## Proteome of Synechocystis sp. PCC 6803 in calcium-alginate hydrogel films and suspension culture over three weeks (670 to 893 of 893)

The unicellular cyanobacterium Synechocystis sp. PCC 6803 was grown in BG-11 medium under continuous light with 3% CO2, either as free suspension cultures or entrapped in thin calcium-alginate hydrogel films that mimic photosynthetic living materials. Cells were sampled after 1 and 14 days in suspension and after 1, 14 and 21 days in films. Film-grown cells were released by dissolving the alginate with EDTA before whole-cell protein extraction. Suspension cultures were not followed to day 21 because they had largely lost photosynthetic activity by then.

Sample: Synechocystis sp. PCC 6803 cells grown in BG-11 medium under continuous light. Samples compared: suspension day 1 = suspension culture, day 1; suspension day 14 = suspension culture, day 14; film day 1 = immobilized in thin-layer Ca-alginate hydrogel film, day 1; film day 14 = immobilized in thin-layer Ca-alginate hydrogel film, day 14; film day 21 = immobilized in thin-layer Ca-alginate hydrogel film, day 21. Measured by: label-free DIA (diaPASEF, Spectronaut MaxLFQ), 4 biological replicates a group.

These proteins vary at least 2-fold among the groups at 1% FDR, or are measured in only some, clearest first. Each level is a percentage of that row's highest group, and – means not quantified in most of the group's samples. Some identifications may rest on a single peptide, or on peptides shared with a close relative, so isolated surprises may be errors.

| gene name | protein name | suspension day 1 | suspension day 14 | film day 1 | film day 14 | film day 21 |
| --- | --- | --- | --- | --- | --- | --- |
| slr8022 | Slr8022 protein | 44 | 78 | 60 | 100 | 90 |
| cmpR | HTH-type transcriptional activator CmpR | 65 | 44 | 100 | 63 | 61 |
| sll1225 | Sll1225 protein | 50 | 98 | 57 | 100 | 86 |
| isiB | Flavodoxin | 100 | 16 | 38 | 19 | 21 |
| sll1222 | Sll1222 protein | 47 | 78 | 47 | 100 | 95 |
| hemN | Oxygen-independent coproporphyrinogen III oxidase | 100 | 45 | 68 | 43 | 27 |
| slr1594 | PatA subfamily | 91 | 39 | 100 | 84 | 94 |
| hoxY | Hydrogenase small subunit | 74 | 41 | 100 | 100 | 84 |
| rimO | Ribosomal protein uS12 methylthiotransferase RimO | 100 | 45 | 91 | 62 | 64 |
| sll5083 | AAA+ ATPase domain-containing protein | 100 | 41 | 88 | 63 | 67 |
| slr1167 | Uncharacterized oxidoreductase slr1167 | 56 | 100 | 44 | 81 | 67 |
| sll0761 | Sll0761 protein | 100 | 91 | 73 | 32 | 33 |
| slr5073 | Uncharacterized protein | 28 | 37 | 20 | 100 | 60 |
| sll1486 | Sll1486 protein | 42 | 48 | 46 | 83 | 100 |
| sll0925 | Uncharacterized protein sll0925 | 44 | 67 | 45 | 76 | 100 |
| sll0384 | Sll0384 protein | 100 | 46 | 71 | 40 | 39 |
| sll1220 | Potential NAD-reducing hydrogenase subunit | 40 | 56 | 51 | 100 | 82 |
| ccsB | Cytochrome c biogenesis protein CcsB | 100 | 59 | 80 | 43 | 48 |
| sll0913 | Sll0913 protein | 49 | 77 | 57 | 100 | 84 |
| sll0364 | Sll0364 protein | 48 | 73 | 53 | 88 | 100 |
| sll1738 | Sll1738 protein | 100 | 44 | 95 | 60 | 64 |
| sll1495 | Sll1495 protein | 100 | 87 | 89 | 61 | 49 |
| slr0418 | Slr0418 protein | 91 | 100 | 79 | 49 | 56 |
| sll1717 | Sll1717 protein | 39 | 100 | 37 | 55 | 60 |
| slr0262 | Slr0262 protein | 100 | 48 | 84 | 70 | 58 |
| slr1628 | Slr1628 protein | 46 | 72 | 63 | 94 | 100 |
| txlA | Thiol:disulfide interchange protein TxlA homolog | 100 | 50 | 74 | 71 | 76 |
| sll0397 | Sll0397 protein | 48 | 97 | 48 | 84 | 100 |
| sll1550 | Sll1550 protein | 100 | 42 | 81 | 62 | 65 |
| slr0021 | Putative protease slr0021 | 100 | 62 | 92 | 55 | 49 |
| sll1982 | Transposase | 25 | 100 | 33 | 53 | 48 |
| slr1862 | Slr1862 protein | 100 | 37 | 92 | 58 | 53 |
| sll0508 | Sll0508 protein | 50 | 100 | 60 | 96 | 78 |
| slr7057 | HNH nuclease domain-containing protein | 100 | 90 | 62 | 26 | – |
| bhy | B-carotene hydroxylase | 100 | – | 55 | – | 23 |
| slr1213 | AraC subfamily | 100 | 44 | 76 | 50 | 48 |
| cobA | Cob(I)alamin adenosyltransferase | 100 | 60 | 90 | 43 | 50 |
| sll7063 | CRISPR type III-associated protein domain-containing protein | 72 | 42 | 100 | 96 | 80 |
| sll0721 | Leukotoxin LtA | – | 32 | – | 100 | 79 |
| rplW | Large ribosomal subunit protein uL23 | 100 | 68 | 82 | 46 | 54 |
| sll0549 | Sll0549 protein | 51 | 100 | 68 | 58 | 43 |
| sll0428 | Sll0428 protein | 100 | 93 | 83 | 54 | 43 |
| sll1832 | Sll1832 protein | 100 | – | 64 | 30 | 23 |
| slr0208 | peptidylprolyl isomerase | 70 | 50 | 43 | 21 | 100 |
| ssr2551 | Ssr2551 protein | 100 | 39 | 83 | 57 | 46 |
| murJ | Probable lipid II flippase MurJ | 100 | 56 | 97 | 54 | 49 |
| slr0643 | Slr0643 protein | 100 | 47 | 85 | 78 | 72 |
| trhO | tRNA uridine(34) hydroxylase | 100 | 92 | 51 | 48 | 44 |
| slr1885 | bis(5'-nucleosyl)-tetraphosphatase (symmetrical) | 100 | 73 | 78 | 41 | 46 |
| slr0421 | Slr0421 protein | 100 | 50 | 70 | 46 | 49 |
| sll1737 | Tic20 family protein | 100 | 45 | 89 | 65 | 67 |
| slr0299 | Slr0299 protein | 42 | 100 | 44 | 61 | 58 |
| norB | Cytochrome b subunit of nitric oxide reductase | 36 | 88 | 39 | 98 | 100 |
| slr1601 | Slr1601 protein | 100 | – | 54 | 26 | 40 |
| rpsP | Small ribosomal subunit protein bS16 | 100 | 67 | 66 | 46 | 42 |
| sll1686 | Sll1686 protein | 100 | 50 | 76 | 46 | 49 |
| fur | Ferric uptake regulation protein | 42 | 55 | 58 | 100 | 78 |
| slr1853 | Slr1853 protein | 60 | 100 | 46 | 56 | 67 |
| slr0152 | Serine/threonine protein kinase | 55 | 100 | 61 | 52 | 49 |
| slr0249 | Slr0249 protein | 47 | 95 | 58 | 78 | 100 |
| ssr1375 | Ssr1375 protein | 100 | 20 | 79 | 46 | 35 |
| ssr2201 | Ssr2201 protein | 41 | 100 | 54 | 99 | 99 |
| slr0193 | RNA-binding protein | 100 | 63 | 76 | 49 | 55 |
| ntcB | Probable nitrogen assimilation transcriptional activator | 100 | 52 | 77 | 44 | 43 |
| slr5082 | Slr5082 protein | 39 | 81 | 46 | 100 | 81 |
| sll0444 | Sll0444 protein | 44 | 48 | 53 | 84 | 100 |
| cimA | (R)-citramalate synthase | 74 | 48 | 75 | 100 | 81 |
| slr0449 | DNR protein | 48 | 49 | 53 | 96 | 100 |
| slr0023 | Slr0023 protein | 100 | 48 | 82 | 36 | 37 |
| arcC | Carbamate kinase | 95 | 100 | 63 | 40 | 57 |
| slr1584 | OmpR subfamily | 100 | 48 | 86 | 53 | 57 |
| slr5018 | Slr5018 protein | 37 | 64 | 48 | 100 | 96 |
| slr1396 | Slr1396 protein | 99 | 46 | 100 | 79 | 75 |
| sll0525 | Sll0525 protein | 48 | 100 | 48 | 77 | 79 |
| sll0394 | Sll0394 protein | 36 | 45 | 50 | 100 | 94 |
| ssl1464 | Ssl1464 protein | 92 | 36 | 89 | 100 | 93 |
| slr1259 | Slr1259 protein | 46 | 100 | 47 | 56 | 48 |
| sll0181 | Sll0181 protein | 100 | 40 | 96 | 48 | 38 |
| sll1162 | Sll1162 protein | 51 | 45 | 61 | 89 | 100 |
| slr1134 | Slr1134 protein | 49 | 100 | 50 | 82 | 84 |
| slr2008 | Slr2008 protein | 64 | 44 | 60 | 79 | 100 |
| ssl0564 | Response regulator like protein | 100 | 48 | 89 | 63 | 63 |
| rpmI | Large ribosomal subunit protein bL35 | 96 | 82 | 100 | 70 | 42 |
| sll0177 | Sll0177 protein | 100 | – | 89 | 34 | – |
| pchR | Regulatory protein PchR | 100 | 24 | 47 | – | – |
| entC | isochorismate synthase | 100 | 60 | 77 | 41 | 52 |
| slr1851 | Uncharacterized protein slr1851 | 34 | 88 | 58 | 86 | 100 |
| slr6058 | Slr6058 protein | 100 | 42 | 83 | 48 | 57 |
| sll0744 | Sll0744 protein | 46 | 100 | 53 | 75 | 60 |
| tatA | Sec-independent protein translocase protein TatA | 100 | 69 | 87 | 61 | 45 |
| sll7065 | CRISPR type III-associated protein domain-containing protein | 67 | 44 | 100 | 97 | 88 |
| ssl5113 | Uncharacterized protein | 38 | 69 | 35 | 71 | 100 |
| spkD | Serine/threonine-protein kinase D | 95 | 49 | 100 | 85 | 95 |
| sll0749 | Sll0749 protein | 50 | 72 | 74 | 100 | 86 |
| sll7064 | TIGR03984 family CRISPR-associated protein | 48 | 43 | 65 | 100 | 72 |
| slr6108 | Slr6108 protein | 100 | 41 | 58 | 55 | 42 |
| ssl3382 | Ssl3382 protein | 39 | 65 | 23 | 100 | 56 |
| tatC | Sec-independent protein translocase protein TatC | 52 | 100 | 42 | 87 | 96 |
| sodB | Superoxide dismutase [Fe] | 40 | 100 | 50 | 68 | 78 |
| sll0846 | Sll0846 protein | 44 | 85 | 34 | 79 | 100 |
| sll1697 | Thylakoid-associated protein sll1697 | 50 | 90 | 61 | 98 | 100 |
| ssr2317 | Ssr2317 protein | 43 | 100 | 37 | 45 | 42 |
| glpK | Glycerol kinase | 54 | 100 | 53 | 47 | 69 |
| slr0287 | Slr0287 protein | 95 | 51 | 100 | 47 | 47 |
| slr1591 | Slr1591 protein | 49 | 52 | 55 | 92 | 100 |
| ssr3465 | Ssr3465 protein | 24 | 70 | 41 | 69 | 100 |
| slr7101 | Uncharacterized protein | 44 | 29 | 100 | 49 | 51 |
| ssr1765 | UPF0150 protein ssr1765 | 32 | 100 | 42 | 73 | 63 |
| slr6040 | Two-component response regulator | 53 | 81 | 100 | 39 | 41 |
| hypA | Hydrogenase maturation factor HypA | 54 | 85 | 49 | 100 | 81 |
| sll0024 | Sll0024 protein | 84 | 48 | 100 | 60 | 61 |
| menA | 2-carboxy-1,4-naphthoquinone phytyltransferase | 64 | 82 | 40 | 100 | 86 |
| smf | Protein Smf | 69 | 100 | 64 | 53 | 49 |
| manA | Mannose-6-phosphate isomerase | 48 | 83 | 57 | 100 | 86 |
| petC | Cytochrome b6/f complex iron-sulfur subunit | 33 | 51 | 57 | 100 | 74 |
| ddh | 2-hydroxyaciddehydrogenase | 49 | 84 | 63 | 100 | 79 |
| slr1272 | Slr1272 protein | 82 | 47 | 100 | 85 | 89 |
| slr0788 | Nicotinamide phosphoribosyltransferase | 49 | 47 | 56 | 82 | 100 |
| ama | N-acyl-L-amino acid amidohydrolase | 47 | 93 | 65 | 100 | 70 |
| glnN | Glutamate--ammonia ligase | 100 | 44 | 83 | 82 | 80 |
| slr0356 | Slr0356 protein | 44 | 83 | 58 | 87 | 100 |
| rpmB | Large ribosomal subunit protein bL28 | 100 | 77 | 86 | 57 | 45 |
| sll8017 | Uncharacterized protein | 61 | 37 | 64 | 87 | 100 |
| ssl2069 | Ssl2069 protein | 59 | 32 | 71 | 64 | 100 |
| sll7067 | Cas10/Cmr2 second palm domain-containing protein | 44 | 45 | 70 | 100 | 86 |
| slr1611 | Slr1611 protein | 33 | 72 | 37 | 78 | 100 |
| sll1447 | Sll1447 protein | 87 | 32 | 100 | 48 | 50 |
| slr0309 | Uncharacterized methyltransferase slr0309 | 53 | 47 | 95 | 100 | 82 |
| rpsG | Small ribosomal subunit protein uS7 | 100 | 78 | 89 | 67 | 48 |
| slr1735 | ABC transporter | 71 | 47 | 74 | 80 | 100 |
| slr0771 | Slr0771 protein | 37 | 100 | 37 | 52 | 44 |
| slr0960 | Slr0960 protein | 49 | 74 | 52 | 82 | 100 |
| sll0871 | Sll0871 protein | 87 | 43 | 100 | 76 | 63 |
| ycf34 | Ycf34 gene product | 57 | 97 | 49 | 100 | 100 |
| sll0685 | Sll0685 protein | 56 | 42 | 100 | 64 | 55 |
| sll7066 | CRISPR type III-associated protein domain-containing protein | 63 | 48 | 100 | 99 | 93 |
| slr0598 | Slr0598 protein | 47 | 83 | 58 | 100 | 95 |
| slr2011 | Slr2011 protein | 74 | 50 | 100 | 65 | 71 |
| ycf23 | Ycf23 protein | 37 | 38 | 69 | 100 | 81 |
| slr5116 | Slr5116 protein | 41 | 100 | 42 | 85 | 81 |
| slr2010 | Slr2010 protein | 51 | 63 | 34 | 100 | 86 |
| slr0579 | Slr0579 protein | 54 | 100 | 69 | 61 | 46 |
| slr1513 | Membrane-associated protein slr1513 | 39 | 32 | 100 | 44 | 42 |
| rpmG | Large ribosomal subunit protein bL33 | 100 | 52 | 76 | 45 | 29 |
| sll0426 | Sll0426 protein | 100 | 44 | 73 | 54 | 39 |
| sll0543 | Sll0543 protein | 100 | – | 74 | 31 | 34 |
| nhaS4 | Na(+)/H(+) antiporter NhaS4 | 50 | 89 | 56 | 100 | 99 |
| ssr2130 | Ssr2130 protein | 100 | 72 | 71 | 50 | 39 |
| sll0064 | Sll0064 protein | 100 | 49 | 93 | 93 | 82 |
| slr0740 | Slr0740 protein | 49 | 82 | 75 | 82 | 100 |
| sll0298 | Sll0298 protein | 100 | 48 | 83 | 61 | 66 |
| sll1949 | Sll1949 protein | 100 | 50 | 91 | 67 | 70 |
| sll0812 | Sll0812 protein | 100 | 38 | 65 | 40 | 31 |
| slr1450 | Slr1450 protein | 47 | 77 | 57 | 76 | 100 |
| rimI | Ribosomal-protein-alanine acetyltransferase | 42 | 100 | 56 | 55 | 43 |
| sll0198 | Sll0198 protein | 59 | 100 | 40 | 67 | 94 |
| slr0498 | Slr0498 protein | 57 | 94 | 36 | 100 | 82 |
| slr2111 | Slr2111 protein | 100 | 34 | 57 | – | 47 |
| sll1330 | OmpR subfamily | 48 | 63 | 66 | 100 | 72 |
| rpsJ | Small ribosomal subunit protein uS10 | 100 | 66 | 89 | 60 | 47 |
| slr1902 | Transposase | 36 | 100 | 53 | 70 | 51 |
| sll1671 | Sll1671 protein | 48 | 83 | 57 | 93 | 100 |
| sll0328 | Sll0328 protein | 60 | 42 | 100 | 45 | 40 |
| sll1658 | Sll1658 protein | 49 | 90 | 60 | 100 | 78 |
| ssr1391 | Ssr1391 protein | 59 | 100 | 46 | 63 | 63 |
| bfrB | Bacterioferritin BfrB | 56 | 46 | 67 | 94 | 100 |
| slr0681 | Slr0681 protein | 48 | 56 | 59 | 76 | 100 |
| ssr0109 | Ssr0109 protein | 61 | 37 | 74 | 44 | 100 |
| slr0630 | Slr0630 protein | 100 | 73 | 73 | 49 | 44 |
| slr0878 | Slr0878 protein | 42 | 55 | 71 | 76 | 100 |
| slr1391 | Slr1391 protein | 35 | 53 | 58 | 71 | 100 |
| slr0313 | Slr0313 protein | 35 | 62 | 42 | 100 | 61 |
| ssl8008 | Ssl8008 protein | 53 | 100 | 47 | 68 | 60 |
| ruvC | Crossover junction endodeoxyribonuclease RuvC | 89 | 100 | 76 | 51 | 44 |
| ssl5039 | Uncharacterized protein | 46 | 100 | 56 | 95 | 79 |
| ssl0832 | Ssl0832 protein | 40 | 100 | 53 | 74 | 68 |
| ssl2420 | Ssl2420 protein | 54 | 100 | 42 | 95 | 93 |
| slr8038 | WD-repeat protein | 100 | 47 | 67 | 68 | 61 |
| sll5107 | Cytidine deaminase | 45 | 87 | 52 | 84 | 100 |
| dfa4 | Putative diflavin flavoprotein A 4 | 35 | 43 | 100 | 58 | 59 |
| slr1592 | Uncharacterized RNA pseudouridine synthase slr1592 | 48 | 66 | 61 | 100 | 100 |
| ssr2843 | Ssr2843 protein | 100 | 60 | 83 | 39 | 44 |
| slr0318 | Slr0318 protein | 68 | 100 | 51 | 83 | 46 |
| hoxU | Hydrogenase subunit | 47 | 66 | 57 | 100 | 83 |
| frpC | Iron-regulated protein | 50 | 41 | 100 | 84 | 74 |
| yoeB | Toxin YoeB | 52 | 96 | 47 | 100 | 88 |
| sll1150 | Sll1150 protein | 92 | 43 | 100 | 82 | 62 |
| sll1086 | Sll1086 protein | 45 | 45 | 93 | 96 | 100 |
| rpmJ | Large ribosomal subunit protein bL36 | 100 | 64 | 69 | 46 | 39 |
| cas2-1 | CRISPR-associated endoribonuclease Cas2 1 | 100 | 95 | 89 | 45 | 85 |
| sll1271 | Sll1271 protein | 99 | 46 | 100 | 90 | 100 |
| sll1202 | Sll1202 protein | 100 | 39 | 64 | 38 | 38 |
| slr7096 | Slr7096 protein | 50 | 81 | 47 | 68 | 100 |
| sll1193 | Sll1193 protein | 47 | 87 | 100 | 92 | 69 |
| sll5061 | Sll5061 protein | 86 | 49 | 86 | 100 | 68 |
| slr0204 | 1,4-dihydroxy-2-naphthoyl-CoA hydrolase | 54 | 100 | 45 | 86 | 59 |
| ssr1951 | Ssr1951 protein | 47 | 100 | 57 | 86 | 94 |
| rppA | Response regulator RppA | 100 | 59 | 97 | 53 | 50 |
| iutA | Ferric aerobactin receptor | 100 | 58 | 69 | 46 | 37 |
| dfa2 | Putative diflavin flavoprotein A 2 | 48 | 41 | 100 | 54 | 52 |
| slr2101 | Slr2101 protein | 56 | 44 | 58 | 100 | 92 |
| sll0588 | Sll0588 protein | 60 | 46 | 69 | 79 | 100 |
| ssl0410 | Ssl0410 protein | 48 | 73 | 68 | 97 | 100 |
| slr1568 | Slr1568 protein | 100 | 55 | 70 | 52 | 49 |
| sll0168 | Sll0168 protein | 48 | 73 | 50 | 99 | 100 |
| cas2-2 | CRISPR-associated endoribonuclease Cas2 2 | 45 | 50 | 61 | 79 | 100 |
| slr6045 | Slr6045 protein | – | 53 | – | 100 | 41 |
| ssr3402 | Uncharacterized protein ssr3402 | 100 | 45 | 89 | 71 | 80 |
| sll1052 | Probable membrane transporter protein | 100 | 45 | 90 | 63 | 96 |
| sll0872 | Sll0872 protein | 92 | 47 | 100 | 65 | 71 |
| slr0270 | Uncharacterized protein slr0270 | 100 | 50 | 79 | 76 | 49 |
| slr0233 | Thioredoxin-like protein slr0233 | 46 | 96 | 71 | 100 | 70 |
| petD | Cytochrome b6-f complex subunit 4 | 43 | 92 | 51 | 100 | 48 |
| sll1164 | Uncharacterized transporter sll1164 | 62 | 52 | 43 | 49 | 100 |
| chlG | Chlorophyll a synthase | 50 | 58 | 51 | 62 | 100 |
| cbiD | Cobalt-precorrin-5B C(1)-methyltransferase | 100 | 52 | 81 | 60 | 45 |
| slr1437 | Slr1437 protein | 45 | 100 | 51 | 65 | 68 |
| slr0199 | Putative glutamine amidotransferase slr0199 | 50 | 100 | 66 | 88 | 70 |
| slr0022 | Slr0022 protein | 100 | – | 76 | 46 | 64 |
| ssl2138 | Ssl2138 protein | 100 | 77 | 74 | 62 | 49 |
| slr0059 | Slr0059 protein | 51 | 100 | 62 | 47 | 53 |
| ssr1853 | Ssr1853 protein | 53 | 57 | 48 | 100 | 90 |
| slr5101 | Slr5101 protein | 72 | 100 | 49 | 63 | 66 |
| slr1241 | Slr1241 protein | 77 | 50 | 78 | 100 | 89 |